Proteome of mouse T cells in normoxia and hypoxia, wild-type and CKAP4-deficient [1-183 of 733]

Mouse T cells were cultured in normal oxygen or in hypoxia, which mimics the low-oxygen tumor microenvironment, and their proteins were measured by label-free mass spectrometry. CKAP4 (also called CLIMP-63) is an endoplasmic reticulum protein that spaces and stabilizes ER sheets. The study proposes that hypoxia induces CKAP4 through the IRE1α and PERK arms of the unfolded protein response, expanding ER sheets and impairing T cell function. Wild-type cells in both oxygen conditions are compared with CKAP4-knockout cells in hypoxia.

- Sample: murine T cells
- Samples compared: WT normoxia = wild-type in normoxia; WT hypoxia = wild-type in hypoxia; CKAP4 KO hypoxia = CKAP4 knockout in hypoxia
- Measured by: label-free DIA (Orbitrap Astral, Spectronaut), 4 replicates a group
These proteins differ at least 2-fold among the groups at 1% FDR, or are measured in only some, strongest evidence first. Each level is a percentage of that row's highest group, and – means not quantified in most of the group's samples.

gene_name,accession,WT normoxia,WT hypoxia,CKAP4 KO hypoxia
Tgm2,P21981,13,100,98
Fscn1,Q61553,17,93,100
Procr,Q64695,7,46,100
Prf1,P10820,13,40,100
Scin,Q60604,10,70,100
Gzmg,P13366,12,28,100
Spp1,P10923,10,39,100
Ifng,P01580,14,74,100
Epcam,Q99JW5,6,56,100
Gzmd,P11033,16,32,100
Clec12a,Q504P2,13,84,100
Me1,P06801,20,99,100
Tjp1,P39447,13,61,100
Tent5a,D3Z5S8,17,52,100
Gzme,P08884,21,38,100
Upp1,P52624,24,79,100
Ctnnb1,Q02248,19,78,100
Rhoq,Q8R527,11,52,100
Kit,P05532,20,74,100
Fndc3a,Q8BX90,24,68,100
Cd69,P37217,16,62,100
Bst1,Q64277,15,69,100
Tp53,P02340,22,100,87
Lad1,P57016,19,91,100
Cd160,O88875,19,66,100
Lag3,Q61790,18,60,100
Icam1,P13597,19,71,100
Basp1,Q91XV3,23,80,100
Hmox1,P14901,26,73,100
Havcr2,Q8VIM0,22,68,100
F13a1,Q8BH61,8,72,100
Gzmc,P08882,22,35,100
Entpd1,P55772,19,51,100
Cd68,P31996,26,77,100
Pts,Q9R1Z7,100,24,20
Slc2a3,P32037,18,67,100
Dnm1,P39053,24,89,100
Sccpdh,Q8R127,26,87,100
Gzmf,P08883,23,33,100
Stxbp1,O08599,100,39,23
Stx11,Q9D3G5,17,67,100
Cd93,O89103,21,56,100
Spred2,Q924S7,19,60,100
P2rx4,Q9JJX6,28,85,100
St3gal1,P54751,17,54,100
Q1RMK2,Q1RMK2,32,100,96
Galnt6,Q8C7U7,28,74,100
Gstt1,Q64471,30,93,100
Lta,P09225,20,82,100
Cd244,Q07763,21,60,100
Ccr5,P51682,22,64,100
Alas1,Q8VC19,9,53,100
Gem,P55041,32,79,100
Itga3,Q62470,22,56,100
Itgav,P43406,24,64,100
Tnfrsf8,Q60846,21,49,100
Adam8,Q05910,29,63,100
Ssna1,Q9JJ94,100,35,30
Itgb3,O54890,24,65,100
Crls1,Q80ZM8,12,55,100
Mboat2,Q8R3I2,26,99,100
Mgat5,Q8R4G6,31,68,100
Rgn,Q64374,7,65,100
Slc16a6,B1AT66,11,55,100
Mpzl2,O70255,22,64,100
Mgarp,Q8VI64,16,68,100
Alcam,Q61490,24,55,100
Lilrb4a,Q64281,14,29,100
Ephx1,Q9D379,28,100,91
Slc2a1,P17809,23,63,100
Cd38,P56528,22,81,100
Smox,Q99K82,24,86,100
Nfia,Q02780,27,100,72
Prnp,P04925,24,63,100
Enpp4,Q8BTJ4,33,90,100
Cd80,Q00609,26,89,100
Ggt1,Q60928,25,92,100
Plxdc2,Q9DC11,19,76,100
Ece1,Q4PZA2,24,64,100
Gpr141,Q7TQP0,25,56,100
Gramd1b,Q80TI0,34,83,100
Clec2i,Q9WVF9,20,97,100
P10404,P10404,37,82,100
Ralb,Q9JIW9,33,78,100
Mvd,Q99JF5,100,43,46
Gpld1,O70362,100,45,31
Cd274,Q9EP73,16,51,100
Prr11,Q8BHE0,40,100,85
Uqcc6,Q8BTC1,18,60,100
Tmem63a,Q91YT8,27,76,100
Pde6d,O55057,100,42,27
Serpine2,Q07235,26,78,100
Rhbdf2,Q80WQ6,27,67,100
Acadvl,P50544,18,56,100
Sorl1,O88307,27,70,100
Kif20a,P97329,44,100,85
Ero1a,Q8R180,37,88,100
Tnfsf11,O35235,29,93,100
Slc26a2,Q62273,22,57,100
Cxcr4,P70658,23,86,100
Gpr171,Q8BG55,25,70,100
Hsd11b1,P50172,36,95,100
Slc39a4,Q78IQ7,25,60,100
Enpp5,Q9EQG7,30,100,80
Rasgrp2,Q9QUG9,100,63,45
Ccr7,P47774,25,75,100
Slco4a1,Q8K078,30,75,100
Ifi203,O35368,100,56,34
Ppp1r3g,Q9CW07,31,100,84
Uxs1,Q91XL3,37,77,100
Tmem65,Q4VAE3,10,55,100
P2rx7,Q9Z1M0,26,100,89
Sncb,Q91ZZ3,31,89,100
Tnfrsf9,P20334,39,63,100
Ghitm,Q91VC9,17,65,100
Sfn,O70456,36,86,100
Agpat5,Q9D1E8,31,79,100
Nmes1,Q810Q5,17,42,100
Csnk1g1,Q8BTH8,31,73,100
Pdcd4,Q61823,100,57,43
H1-1,P43275,100,49,40
Il3ra,P26952,32,65,100
Ccdc126,Q8BIS8,29,87,100
Insr,P15208,26,68,100
Sqstm1,Q64337,45,90,100
Tmem129,Q8K304,35,83,100
Tnfrsf26,P83626,30,100,86
Cd96,Q3U0X8,29,61,100
Fam234a,Q8C0Z1,27,75,100
Slc16a3,P57787,26,72,100
Mcub,Q810S1,16,58,100
Xylt2,Q9EPL0,33,72,100
P4ha2,Q60716,44,97,100
Ggt7,Q99JP7,32,100,93
Rgs1,Q9JL25,35,85,100
Tmx2,Q9D710,42,100,100
Irf4,Q64287,47,94,100
Stc2,O88452,32,69,100
Gsta1,P13745,16,100,87
Gde1,Q9JL56,42,86,100
Oas3,Q8VI93,100,57,47
Pgap1,Q3UUQ7,31,100,94
Plin3,Q9DBG5,100,44,42
Mpv17l2,Q8VIK2,17,53,100
Tnfrsf1b,P25119,28,55,100
St14,P56677,44,92,100
Bid,P70444,100,44,42
Ccny,Q8BGU5,29,67,100
Tnfsf9,P41274,27,61,100
Pi4k2a,Q2TBE6,35,74,100
Cth,Q8VCN5,42,99,100
Gtse1,Q8R080,46,100,74
Hmgcr,Q01237,37,71,100
Grpel2,O88396,26,77,100
Parl,Q5XJY4,20,54,100
Atp7a,Q64430,21,73,100
Mtch1,Q791T5,26,77,100
Tmem62,Q8BXJ9,36,93,100
Slamf7,Q8BHK6,32,63,100
Fzd7,Q61090,29,75,100
Dnajc15,Q78YY6,20,59,100
Sema4a,Q62178,32,67,100
Gpr68,Q8BFQ3,28,65,100
Slc19a2,Q9EQN9,27,72,100
Dennd11,Q3UHG7,36,72,100
Galnt1,O08912,36,68,100
Hspa1a,Q61696,36,100,78
Cox6b1,P56391,100,36,41
Sema4c,Q64151,27,66,100
Slc4a7,Q8BTY2,23,50,100
Mfn1,Q811U4,41,84,100
Cox7a1,P56392,15,55,100
Prkd2,Q8BZ03,47,100,84
Slc25a32,Q8BMG8,18,61,100
Glrx2,Q923X4,28,56,100
Coq5,Q9CXI0,24,69,100
Sytl2,Q99N50,42,84,100
Mpc2,Q9D023,16,53,100
Cd8a,P01731,35,72,100
Tmlhe,Q91ZE0,22,58,100
Q8C708,Q8C708,31,61,100
Hk1,P17710,48,97,100
Flt3lg,P49772,25,66,100

Cytotoxic effector proteins (perforin, granzymes D, E and G, interferon gamma) and the inhibitory receptors LAG-3, TIM-3 (Havcr2) and CD160 reach their highest levels in CKAP4-deficient hypoxic cells, with wild-type hypoxic cells in between. The stress-inducible heme oxygenase 1 and transglutaminase 2 are much lower in normoxia than in either hypoxic group. Knockout and wild-type cells come from different animals, so some differences may reflect donor variation and not CKAP4 loss alone.